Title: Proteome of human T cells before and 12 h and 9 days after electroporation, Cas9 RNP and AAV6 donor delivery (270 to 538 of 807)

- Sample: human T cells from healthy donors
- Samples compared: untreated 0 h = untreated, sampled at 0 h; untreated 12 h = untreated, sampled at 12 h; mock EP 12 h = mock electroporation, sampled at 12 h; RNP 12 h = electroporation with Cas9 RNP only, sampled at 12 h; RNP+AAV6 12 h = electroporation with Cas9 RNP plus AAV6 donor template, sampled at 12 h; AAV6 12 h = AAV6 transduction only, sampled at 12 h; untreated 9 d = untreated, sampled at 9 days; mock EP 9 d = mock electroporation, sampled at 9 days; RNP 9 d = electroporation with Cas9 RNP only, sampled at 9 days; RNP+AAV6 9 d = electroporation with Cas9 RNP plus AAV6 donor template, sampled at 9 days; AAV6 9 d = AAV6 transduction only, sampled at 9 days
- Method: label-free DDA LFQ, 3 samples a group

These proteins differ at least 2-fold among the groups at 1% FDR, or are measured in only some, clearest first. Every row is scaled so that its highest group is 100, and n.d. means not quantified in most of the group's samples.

Symbol	Protein	untreated 0 h	untreated 12 h	mock EP 12 h	RNP 12 h	RNP+AAV6 12 h	AAV6 12 h	untreated 9 d	mock EP 9 d	RNP 9 d	RNP+AAV6 9 d	AAV6 9 d
TRIM26	Tripartite motif-containing protein 26	n.d.	29	29	41	35	32	77	81	79	83	100
CAPN1	Calpain-1 catalytic subunit	51	46	44	48	46	46	80	100	89	81	88
WIPF1	WAS/WASL-interacting protein family member 1	48	46	40	39	40	45	96	95	99	98	100
CSTB	Cystatin-B	42	42	35	25	36	44	77	100	82	69	80
OASL	2'-5'-oligoadenylate synthase-like protein	22	38	35	40	39	44	99	74	58	85	100
GPI	Glucose-6-phosphate isomerase	40	36	30	33	27	36	60	100	99	56	61
CAMK2D	Calcium/calmodulin-dependent protein kinase type II subunit delta	87	83	100	96	100	83	41	39	49	50	54
UBE2C	Ubiquitin-conjugating enzyme E2 C	26	100	64	51	47	89	19	32	40	34	29
SERPINF1	Pigment epithelium-derived factor	40	18	29	38	31	20	68	58	62	84	100
OPTN	Optineurin	52	62	41	35	30	57	100	92	97	82	90
NCAPD2	Condensin complex subunit 1	29	51	52	51	45	51	78	82	100	89	88
CYP51A1	Lanosterol 14-alpha demethylase	36	37	37	33	42	48	83	84	84	100	71
WDR75	WD repeat-containing protein 75	46	65	73	100	71	58	35	30	34	29	34
IFI16	Gamma-interferon-inducible protein 16	47	44	49	53	49	48	100	87	83	79	95
CPPED1	Serine/threonine-protein phosphatase CPPED1	27	43	36	35	36	35	78	71	100	74	92
STK39	STE20/SPS1-related proline-alanine-rich protein kinase	63	45	37	36	34	50	60	63	100	72	72
ETHE1	Persulfide dioxygenase ETHE1, mitochondrial	28	61	81	80	83	67	100	87	85	93	92
ERMP1	Endoplasmic reticulum metallopeptidase 1	38	27	35	54	48	29	84	100	82	94	92
PPP1R14B	Protein phosphatase 1 regulatory subunit 14B	100	77	72	74	68	76	29	28	40	32	26
MYO1B	Unconventional myosin-Ib	65	65	78	94	100	64	n.d.	n.d.	33	n.d.	n.d.
CDK5RAP2	CDK5 regulatory subunit-associated protein 2	61	64	65	100	75	61	40	40	17	24	38
SIPA1	Signal-induced proliferation-associated protein 1	64	67	39	30	39	44	100	74	73	90	93
ESYT2	Extended synaptotagmin-2	56	44	65	68	66	49	94	100	85	96	92
NCL	Nucleolin	100	92	82	78	76	83	45	53	49	46	49
APOO	MICOS complex subunit MIC26	84	79	100	82	95	71	47	n.d.	n.d.	n.d.	40
HLA-DRA	HLA class II histocompatibility antigen, DR alpha chain	46	25	42	39	46	20	77	95	78	81	100
TXLNA	Alpha-taxilin	62	100	67	60	55	78	48	40	39	33	39
SMC4	Structural maintenance of chromosomes protein 4	43	56	51	46	43	54	83	100	93	84	78
SERPINB9	Serpin B9	88	83	91	94	85	100	31	38	43	41	42
GNG2	Guanine nucleotide-binding protein G(I)/G(S)/G(O) subunit gamma-2	50	38	42	46	47	35	93	100	81	93	90
NOL11	Nucleolar protein 11	71	97	87	100	79	91	48	34	28	33	30
CASP3	Caspase-3	43	51	34	31	29	51	63	100	87	90	73
AK4	Adenylate kinase 4, mitochondrial	26	60	61	68	64	58	100	94	81	78	69
DNAJC5	DnaJ homolog subfamily C member 5	36	27	28	34	26	33	100	77	47	52	60
PYCR2	Pyrroline-5-carboxylate reductase 2	83	81	86	94	100	85	36	43	40	46	36
GMFG	Glia maturation factor gamma	55	45	32	26	32	41	72	95	100	74	90
SLC25A20	Mitochondrial carnitine/acylcarnitine carrier protein	33	35	47	40	48	42	89	80	69	92	100
IDH2	Isocitrate dehydrogenase [NADP], mitochondrial	41	51	72	72	69	54	100	91	78	88	93
ASNS	Asparagine synthetase [glutamine-hydrolyzing]	87	94	100	95	82	95	29	29	44	39	37
WDR46	WD repeat-containing protein 46	50	57	92	100	85	76	36	24	43	24	31
UGP2	UTP--glucose-1-phosphate uridylyltransferase	47	42	42	44	42	45	100	85	92	74	86
SAMD9	Sterile alpha motif domain-containing protein 9	33	24	26	41	21	35	100	77	65	66	81
TIMM50	Mitochondrial import inner membrane translocase subunit TIM50	88	62	100	85	88	62	38	33	39	47	44
GNAI2	Guanine nucleotide-binding protein G(i) subunit alpha-2	60	45	50	50	51	48	88	100	79	93	94
LRCH4	Leucine-rich repeat and calponin homology domain-containing protein 4	67	41	38	40	34	38	84	79	82	90	100
PARP14	Protein mono-ADP-ribosyltransferase PARP14	39	38	23	40	47	25	97	88	100	91	89
SPAG9	C-Jun-amino-terminal kinase-interacting protein 4	95	100	78	64	58	88	42	55	36	29	31
UBAP2L	Ubiquitin-associated protein 2-like	100	93	88	77	72	98	48	44	47	45	47
SRI	Sorcin	100	92	75	71	65	88	51	65	52	51	43
APRT	Adenine phosphoribosyltransferase	100	81	75	80	68	77	33	47	47	46	44
MTHFD1L	Monofunctional C1-tetrahydrofolate synthase, mitochondrial	60	71	92	100	91	72	39	36	55	48	46
TIMM13	Mitochondrial import inner membrane translocase subunit Tim13	79	83	100	84	85	67	50	61	43	47	40
STAT2	Signal transducer and activator of transcription 2	38	45	37	29	27	47	67	76	93	79	100
RPS12	Small ribosomal subunit protein eS12	54	100	81	68	62	71	48	43	39	42	44
TBCD	Tubulin-specific chaperone D	61	27	41	44	36	34	80	76	97	100	70
PAIP1	Polyadenylate-binding protein-interacting protein 1	65	100	73	70	67	73	38	37	16	33	35
NIBAN2	Protein Niban 2	33	31	36	25	39	23	81	86	100	52	87
SPOUT1	28S rRNA (uridine-N(3))-methyltransferase	79	97	100	90	91	73	49	42	40	40	44
PTPRC	Receptor-type tyrosine-protein phosphatase C	57	48	49	48	53	48	100	91	79	90	93
SSBP1	Single-stranded DNA-binding protein, mitochondrial	80	78	100	89	96	74	50	55	44	55	53
TCAF2	TRPM8 channel-associated factor 2	47	51	45	42	46	57	99	93	100	97	100
GSTK1	Glutathione S-transferase kappa 1	37	39	50	66	67	43	100	78	90	90	86
EIF4B	Eukaryotic translation initiation factor 4B	88	100	76	66	61	77	41	36	33	35	37
ARPC1B	Actin-related protein 2/3 complex subunit 1B	62	49	46	48	47	51	87	100	86	80	86
DNASE2	Deoxyribonuclease-2-alpha	58	31	30	38	32	27	91	89	87	61	100
NAA15	N-alpha-acetyltransferase 15, NatA auxiliary subunit	100	79	75	71	66	86	50	52	47	42	43
ZPR1	Zinc finger protein ZPR1	85	100	82	72	66	86	33	36	40	36	38
S100A4	Protein S100-A4	48	39	36	46	41	44	88	100	99	91	97
TSR1	Pre-rRNA-processing protein TSR1 homolog	85	83	73	84	100	79	29	65	59	48	53
PARVG	Gamma-parvin	45	39	22	30	24	42	79	96	100	78	91
SRPRA	Signal recognition particle receptor subunit alpha	97	86	95	92	100	77	50	49	42	46	48
SKAP1	Src kinase-associated phosphoprotein 1	62	48	46	37	41	41	92	88	96	78	100
TGOLN2	Trans-Golgi network integral membrane protein 2	100	85	68	54	63	71	34	37	38	38	31
CD74	HLA class II histocompatibility antigen gamma chain	26	26	35	32	32	26	71	71	88	100	83
SLC25A32	Solute carrier family 25 member 32	59	64	71	88	100	65	37	29	39	33	38
POLR1E	DNA-directed RNA polymerase I subunit RPA49	63	100	85	93	77	79	28	30	56	31	32
CORO7	Coronin-7	68	46	49	48	48	43	92	96	91	92	100
CASP1	Caspase-1	43	37	34	42	40	47	100	88	81	92	89
GLA	Alpha-galactosidase A	39	41	27	30	30	31	72	67	53	100	90
TCOF1	Treacle protein	92	100	66	68	68	92	68	49	46	40	48
CPOX	Oxygen-dependent coproporphyrinogen-III oxidase, mitochondrial	37	49	53	52	52	47	100	87	89	92	83
ITGA5	Integrin alpha-5	44	24	46	41	64	41	100	81	71	87	74
NUDT4B/NUDT4	Diphosphoinositol polyphosphate phosphohydrolase NUDT4B	87	100	75	66	76	88	46	41	43	33	32
SLC16A3	Monocarboxylate transporter 4	46	43	37	39	36	48	79	100	70	73	66
RPL7L1	Ribosomal protein uL30-like	39	69	100	87	97	83	30	30	29	43	40
RRS1	Ribosome biogenesis regulatory protein homolog	91	89	95	100	98	98	47	33	51	48	49
SIT1	Signaling threshold-regulating transmembrane adapter 1	32	32	45	41	34	30	99	94	88	100	89
LSS	Lanosterol synthase	34	16	33	49	37	27	91	88	57	76	100
NOC3L	Nucleolar complex protein 3 homolog	85	68	75	84	100	74	45	29	35	33	42
WAS	Actin nucleation-promoting factor WAS	57	57	43	43	39	50	92	97	100	91	94
ACAA2	3-ketoacyl-CoA thiolase, mitochondrial	39	45	53	56	56	50	100	95	79	83	86
TRMT6	tRNA (adenine(58)-N(1))-methyltransferase non-catalytic subunit TRM6	35	79	65	91	92	100	43	30	28	41	43
EIF4G2	Eukaryotic translation initiation factor 4 gamma 2	100	90	82	89	75	94	58	46	53	50	50
PTER	N-acetyltaurine hydrolase	100	80	58	63	75	70	43	33	52	30	44
EEF1B2	Elongation factor 1-beta	69	100	82	87	72	77	37	44	41	36	35
RRP12	RRP12-like protein	77	92	96	98	100	91	46	39	43	36	39
LONP1	Lon protease homolog, mitochondrial	75	71	97	99	100	76	47	48	53	53	49
KNOP1	Lysine-rich nucleolar protein 1	72	76	100	78	65	69	34	40	33	38	39
BCL2	Apoptosis regulator Bcl-2	39	35	73	84	64	33	96	74	88	100	94
POLR1C	DNA-directed RNA polymerases I and III subunit RPAC1	100	100	83	81	81	82	52	46	53	46	53
GRAP2	GRB2-related adapter protein 2	49	38	39	38	46	37	85	79	100	84	98
NOP2	28S rRNA (cytosine(4447)-C(5))-methyltransferase	62	90	100	87	90	86	48	44	44	49	47
DDX56	Probable ATP-dependent RNA helicase DDX56	70	100	98	87	93	81	50	52	44	42	34
UBAP2	Ubiquitin-associated protein 2	57	100	75	63	69	81	41	52	31	30	30
ARRB2	Beta-arrestin-2	51	44	53	48	51	47	100	99	87	100	87
BASP1	Brain acid soluble protein 1	55	55	25	29	23	33	100	n.d.	n.d.	n.d.	97
PPTC7	Protein phosphatase PTC7 homolog	44	77	82	98	100	58	59	n.d.	36	34	42
MT-ND2	NADH-ubiquinone oxidoreductase chain 2	31	34	44	59	57	46	51	65	80	100	96
CHCHD2/CHCHD2P9	Coiled-coil-helix-coiled-coil-helix domain-containing protein 2	100	51	56	47	48	42	46	38	28	35	25
SLC2A3/SLC2A14	Solute carrier family 2, facilitated glucose transporter member 3	49	41	50	49	55	41	99	100	96	97	93
ELF1	ETS-related transcription factor Elf-1	39	50	45	48	43	57	91	88	91	73	100
BAZ1A	Bromodomain adjacent to zinc finger domain protein 1A	66	67	100	78	85	64	47	22	32	47	36
SLC7A1	High affinity cationic amino acid transporter 1	44	61	84	100	73	99	29	28	22	49	28
BET1L	BET1-like protein	63	59	98	100	90	51	35	32	n.d.	35	32
ARHGAP45	Rho GTPase-activating protein 45	54	48	48	50	42	43	91	87	97	96	100
SELPLG	P-selectin glycoprotein ligand 1	44	34	48	43	50	44	67	83	63	70	100
DIMT1	Dimethyladenosine transferase	100	69	83	91	87	84	45	44	44	50	54
DCAF13	DDB1- and CUL4-associated factor 13	51	88	72	79	65	100	34	36	42	28	32
ERP29	Endoplasmic reticulum resident protein 29	52	58	60	61	63	49	100	86	86	87	95
DDX18	ATP-dependent RNA helicase DDX18	87	75	93	100	87	77	46	45	48	47	52
PRPSAP1	Phosphoribosyl pyrophosphate synthase-associated protein 1	54	34	42	49	41	35	65	71	100	73	91
TUFM	Elongation factor Tu, mitochondrial	63	69	89	100	90	80	52	55	47	50	45
NOL6	Nucleolar protein 6	70	82	100	90	85	81	40	36	42	39	45
SCAMP2	Secretory carrier-associated membrane protein 2	43	43	68	63	64	38	89	100	67	97	92
TBL3	Transducin beta-like protein 3	92	84	98	100	100	87	46	48	50	49	40
HLA-DQB1	HLA class II histocompatibility antigen, DQ beta 1 chain	54	n.d.	22	n.d.	22	29	93	100	70	86	68
RRP9	U3 small nucleolar RNA-interacting protein 2	91	100	90	91	89	88	47	39	45	40	43
CENPC	Centromere protein C	36	48	46	48	46	47	84	100	63	80	84
RBM3	RNA-binding protein 3	32	58	44	46	42	62	76	69	86	88	100
IL2RG	Cytokine receptor common subunit gamma	28	77	54	66	61	53	68	82	100	85	83
PKN1	Serine/threonine-protein kinase N1	63	44	35	44	31	57	85	78	100	81	94
DNAJB6	DnaJ homolog subfamily B member 6	100	90	72	69	75	67	43	36	47	51	51
ZNF512	Zinc finger protein 512	56	50	63	49	55	35	98	100	61	72	92
ENPP4	Bis(5'-adenosyl)-triphosphatase ENPP4	69	58	66	69	100	62	25	29	29	41	34
BYSL	Bystin	96	100	93	93	97	100	46	50	62	56	57
RNF126	E3 ubiquitin-protein ligase RNF126	54	100	87	80	65	86	34	25	38	45	63
GBP5	Guanylate-binding protein 5	23	21	30	21	24	22	90	80	82	100	89
ARL6IP5	PRA1 family protein 3	53	40	73	69	65	49	77	63	79	100	86
OSTF1	Osteoclast-stimulating factor 1	54	37	34	40	36	37	78	90	100	84	80
UCK2	Uridine-cytidine kinase 2	88	100	77	80	79	94	37	50	45	41	42
FURIN	Furin	92	81	100	89	93	81	30	44	44	54	29
EHD4	EH domain-containing protein 4	91	92	90	93	90	100	49	45	60	54	54
G3BP2	Ras GTPase-activating protein-binding protein 2	65	96	87	78	77	100	50	45	42	48	55
HP1BP3	Heterochromatin protein 1-binding protein 3	61	48	57	59	62	48	97	97	81	91	100
GNG8	Guanine nucleotide-binding protein G(I)/G(S)/G(O) subunit gamma-8	88	88	100	n.d.	77	n.d.	26	n.d.	n.d.	45	53
INPP5D	Phosphatidylinositol 3,4,5-trisphosphate 5-phosphatase 1	47	46	41	45	45	49	86	89	100	78	93
CYLD	Ubiquitin carboxyl-terminal hydrolase CYLD	41	40	38	44	47	44	93	98	100	77	63
TRAF1	TNF receptor-associated factor 1	71	69	79	100	85	51	23	37	29	51	30
JAK3	Tyrosine-protein kinase JAK3	27	49	48	51	40	53	88	84	88	86	100
OTUD4	OTU domain-containing protein 4	100	98	77	79	77	84	68	50	41	39	38
RAC2	Ras-related C3 botulinum toxin substrate 2	62	45	53	51	44	43	81	90	89	100	94
IL2	Interleukin-2	100	32	42	50	39	23	n.d.	n.d.	n.d.	n.d.	n.d.
COX5B	Cytochrome c oxidase subunit 5B, mitochondrial	47	44	41	48	54	40	100	95	67	85	89
IFRD2	Interferon-related developmental regulator 2	60	60	84	100	78	58	28	n.d.	37	50	43
KIF2C	Kinesin-like protein KIF2C	83	76	93	100	92	89	50	66	75	63	36
RPS28	Small ribosomal subunit protein eS28	95	100	98	87	85	85	49	49	59	52	53
HMGN5	High mobility group nucleosome-binding domain-containing protein 5	45	59	38	25	31	43	90	100	68	78	49
C1QBP	Complement component 1 Q subcomponent-binding protein, mitochondrial	88	89	100	89	93	70	34	33	41	45	37
MYBBP1A	Myb-binding protein 1A	88	81	96	100	100	83	45	41	49	47	52
PBRM1	Protein polybromo-1	48	42	56	58	53	40	94	97	91	100	92
ANKRD44	Serine/threonine-protein phosphatase 6 regulatory ankyrin repeat subunit B	61	51	48	48	43	46	78	100	99	77	78
CD59	CD59 glycoprotein	43	34	38	38	41	36	67	100	44	52	69
COX17	Cytochrome c oxidase copper chaperone	57	100	74	62	57	97	43	35	33	35	39
PI4K2A	Phosphatidylinositol 4-kinase type 2-alpha	36	39	76	64	100	43	25	33	43	50	42
TMEM65	Transmembrane protein 65	25	21	40	34	50	30	62	45	81	100	59
TOMM5	Mitochondrial import receptor subunit TOM5 homolog	40	33	45	92	100	72	28	50	38	24	22
REL	Proto-oncogene c-Rel	100	92	81	67	83	81	n.d.	n.d.	n.d.	27	n.d.
PHF6	PHD finger protein 6	69	100	63	66	74	73	42	48	38	46	36
STK17B	Serine/threonine-protein kinase 17B	62	38	39	48	42	42	58	65	100	96	72
HGS	Hepatocyte growth factor-regulated tyrosine kinase substrate	74	100	81	84	67	74	48	60	43	47	39
DPM1	Dolichol-phosphate mannosyltransferase subunit 1	35	36	45	44	46	39	70	55	89	100	82
DNAJA3	DnaJ homolog subfamily A member 3, mitochondrial	90	93	100	92	93	82	36	39	56	57	54
ARID2	AT-rich interactive domain-containing protein 2	33	42	37	41	74	38	83	75	85	96	100
BCCIP	BRCA2 and CDKN1A-interacting protein	100	100	95	97	90	93	38	44	43	52	50
LPCAT4	Lysophospholipid acyltransferase LPCAT4	39	28	43	46	86	47	99	64	90	86	100
ETFDH	Electron transfer flavoprotein-ubiquinone oxidoreductase, mitochondrial	35	34	34	53	48	34	81	78	58	100	77
AGFG2	Arf-GAP domain and FG repeat-containing protein 2	39	100	n.d.	n.d.	n.d.	73	25	n.d.	n.d.	25	n.d.
LONP2	Lon protease homolog 2, peroxisomal	n.d.	26	46	34	38	26	87	n.d.	57	100	88
DHPS	Deoxyhypusine synthase	98	97	73	90	73	100	n.d.	53	95	36	43
FAF2	FAS-associated factor 2	71	71	100	88	97	69	44	46	40	49	51
RTN3	Reticulon-3	49	33	37	40	42	38	100	94	67	67	67
HVCN1	Voltage-gated hydrogen channel 1	44	31	n.d.	n.d.	n.d.	39	100	93	57	45	64
GANAB	Neutral alpha-glucosidase AB	57	47	58	63	64	47	89	100	86	89	86
NOL7	U3 small nucleolar RNA-associated protein NOL7	67	100	84	75	76	79	45	50	32	43	49
SRSF11	Serine/arginine-rich splicing factor 11	64	97	77	80	84	75	100	29	72	54	61
TUBA4A	Tubulin alpha-4A chain	71	45	42	44	48	48	87	100	94	93	76
PPP3CB	Serine/threonine-protein phosphatase 2B catalytic subunit beta isoform	50	42	49	52	53	58	92	86	100	82	85
CD200	OX-2 membrane glycoprotein	69	67	100	83	79	82	n.d.	n.d.	n.d.	44	31
ALOX5AP	Arachidonate 5-lipoxygenase-activating protein	43	29	38	46	55	25	89	100	72	74	63
NCKAP1L	Nck-associated protein 1-like	57	47	46	50	47	53	100	98	92	96	93
DPM3	Dolichol-phosphate mannosyltransferase subunit 3	49	38	43	47	50	43	89	100	67	84	76
MICAL1	[F-actin]-monooxygenase MICAL1	58	40	54	50	47	43	76	98	90	100	98
PDCD11	Protein RRP5 homolog	86	91	94	100	92	82	47	46	49	51	49
KIF4A	Chromosome-associated kinesin KIF4A	22	53	45	39	40	48	63	75	100	88	72
G6PD	Glucose-6-phosphate 1-dehydrogenase	67	55	54	49	48	59	75	100	98	84	83
CEP250	Centrosome-associated protein CEP250	67	86	47	41	35	29	100	88	72	68	73
ABCF2	ATP-binding cassette sub-family F member 2	79	86	100	96	79	95	57	36	49	51	49
SYNE3	Nesprin-3	41	42	48	51	54	51	96	86	90	98	100
PHB1	Prohibitin 1	93	72	95	99	100	70	44	51	46	45	48
IMP3	U3 small nucleolar ribonucleoprotein protein IMP3	64	83	98	88	100	82	49	34	50	55	58
CD99	CD99 antigen	46	33	42	31	35	41	84	78	78	90	100
WARS1	Tryptophan--tRNA ligase, cytoplasmic	100	90	91	85	98	100	32	42	49	42	42
NOP14	Nucleolar protein 14	76	87	89	93	100	82	59	40	52	58	51
CIP2A	Protein CIP2A	66	58	38	42	47	56	81	100	98	84	67
CELF2	CUGBP Elav-like family member 2	52	44	48	52	49	46	93	100	94	93	92
FTSJ3	pre-rRNA 2'-O-ribose RNA methyltransferase FTSJ3	80	83	100	88	94	87	49	47	59	63	59
DSN1	Kinetochore-associated protein DSN1 homolog	58	47	46	54	64	48	97	95	85	86	100
YWHAH	14-3-3 protein eta	59	60	47	44	46	57	90	100	90	86	90
EED	Polycomb protein EED	76	96	76	68	71	100	35	43	52	56	47
PTPRA	Receptor-type tyrosine-protein phosphatase alpha	47	40	58	57	53	50	100	83	77	96	98
PRKCA	Protein kinase C alpha type	69	73	92	100	92	89	34	36	42	48	37
PNISR	Arginine/serine-rich protein PNISR	100	94	40	39	51	56	46	32	28	n.d.	30
TSSC4	U5 small nuclear ribonucleoprotein TSSC4	79	84	68	72	62	100	58	36	53	28	48
ARPC4	Actin-related protein 2/3 complex subunit 4	66	52	50	52	49	57	83	100	91	81	93
RPL12	Large ribosomal subunit protein uL11	56	85	100	80	80	86	52	48	42	55	56
ARPC5	Actin-related protein 2/3 complex subunit 5	38	60	53	48	42	51	78	100	88	86	89
ARMC10	Armadillo repeat-containing protein 10	61	50	100	94	85	51	37	37	39	43	37
CORO1A	Coronin-1A	60	53	52	51	45	52	98	100	86	82	91
ALG6	Dolichyl pyrophosphate Man9GlcNAc2 alpha-1,3-glucosyltransferase	29	25	35	46	46	31	63	51	51	100	67
SQOR	Sulfide:quinone oxidoreductase, mitochondrial	45	42	57	63	70	45	87	84	79	100	93
COTL1	Coactosin-like protein	57	60	48	44	42	56	77	100	95	75	98
LYAR	Cell growth-regulating nucleolar protein	100	76	89	83	80	81	53	48	50	40	49
SPC25	Kinetochore protein Spc25	34	34	24	31	39	37	60	63	100	75	61
MARS2	Methionine--tRNA ligase, mitochondrial	n.d.	42	71	100	63	46	41	37	49	42	44
RABGGTB	Geranylgeranyl transferase type-2 subunit beta	n.d.	100	37	31	24	81	27	n.d.	n.d.	n.d.	32
TMSB10	Thymosin beta-10	39	46	37	28	24	54	92	71	81	100	81
CHMP4B	Charged multivesicular body protein 4b	100	86	66	64	58	70	45	29	38	37	39
PON1	Serum paraoxonase/arylesterase 1	63	30	50	73	61	33	97	100	93	98	86
WDR43	WD repeat-containing protein 43	95	99	99	82	87	100	45	38	31	36	42
RGS14	Regulator of G-protein signaling 14	54	40	62	n.d.	n.d.	55	90	89	100	79	84
CYBC1	Cytochrome b-245 chaperone 1	38	28	33	31	36	31	88	100	58	57	64
FEN1	Flap endonuclease 1	50	59	48	52	52	62	85	100	91	89	85
VAMP5	Vesicle-associated membrane protein 5	62	39	52	39	47	36	95	100	61	77	65
PCIF1	mRNA (2'-O-methyladenosine-N(6)-)-methyltransferase	48	39	43	49	56	52	76	46	97	70	100
DHODH	Dihydroorotate dehydrogenase (quinone), mitochondrial	48	63	99	100	100	69	30	34	36	33	46
FLOT2	Flotillin-2	47	42	49	52	48	45	100	97	74	77	81
ACAT1	Acetyl-CoA acetyltransferase, mitochondrial	45	61	80	83	91	73	94	100	92	85	89
BID	BH3-interacting domain death agonist	90	75	79	100	93	52	38	29	53	35	57
HCLS1	Hematopoietic lineage cell-specific protein	63	66	48	47	46	57	84	100	79	76	85
SEPTIN9	Septin-9	63	57	48	50	50	53	87	100	90	86	85
LMNA	Prelamin-A/C	55	66	89	88	100	59	35	38	43	52	39
UBE3A	Ubiquitin-protein ligase E3A	45	100	55	69	51	61	28	33	38	30	29
AKAP13	A-kinase anchor protein 13	48	26	40	32	45	37	83	50	95	60	100
HTATSF1	17S U2 SnRNP complex component HTATSF1	71	68	47	43	40	70	94	80	95	90	100
PTPRE	Receptor-type tyrosine-protein phosphatase epsilon	59	100	90	85	79	95	n.d.	38	57	52	38
POLR1G	DNA-directed RNA polymerase I subunit RPA34	93	100	83	86	72	84	38	53	n.d.	47	44
HERC4	Probable E3 ubiquitin-protein ligase HERC4	n.d.	41	56	43	n.d.	29	66	69	71	100	77
MYH10	Myosin-10	34	46	38	36	41	45	50	44	80	100	72
EXOSC7	Exosome complex component RRP42	100	97	94	93	94	97	54	51	58	58	47
IL2RA	Interleukin-2 receptor subunit alpha	100	69	72	53	63	74	37	31	43	40	33
TTC39C	Tetratricopeptide repeat protein 39C	n.d.	37	42	40	40	49	100	80	56	64	79
STT3B	Dolichyl-diphosphooligosaccharide--protein glycosyltransferase subunit STT3B	44	41	64	56	53	46	87	94	98	91	100
GNS	N-acetylglucosamine-6-sulfatase	41	35	35	39	37	38	68	61	100	84	56
SH2D1A	SH2 domain-containing protein 1A	32	51	36	42	48	47	63	54	95	100	93
FKBP4	Peptidyl-prolyl cis-trans isomerase FKBP4	100	84	71	77	69	89	46	51	57	45	46
XPO5	Exportin-5	72	78	67	72	72	100	55	40	41	48	37
CFL1	Cofilin-1	84	63	40	35	27	46	70	100	83	91	88
BOP1	Ribosome biogenesis protein BOP1	77	92	100	95	92	92	45	48	63	64	59
RSL1D1	Ribosomal L1 domain-containing protein 1	90	100	88	78	80	96	56	53	48	50	48
CMSS1	Protein CMSS1	82	85	91	92	100	96	45	49	56	51	42
SDAD1	Protein SDA1 homolog	65	95	100	83	89	100	72	41	60	39	38
NUDC	Nuclear migration protein nudC	92	100	63	64	57	80	48	56	48	47	45
TMX4	Thioredoxin-related transmembrane protein 4	55	29	51	47	52	50	92	73	73	100	77
CD7	T-cell antigen CD7	90	83	85	73	100	44	53	53	64	48	39
TAP1	Antigen peptide transporter 1	44	46	52	68	65	49	88	87	67	100	99
RBBP6	E3 ubiquitin-protein ligase RBBP6	78	100	75	74	62	87	65	49	47	43	41
TRIP13	Pachytene checkpoint protein 2 homolog	49	52	63	61	54	49	96	100	100	83	92
CNBP	CCHC-type zinc finger nucleic acid binding protein	54	99	78	67	64	100	64	30	34	44	53
UBR5	E3 ubiquitin-protein ligase UBR5	81	85	100	86	95	68	56	56	43	47	35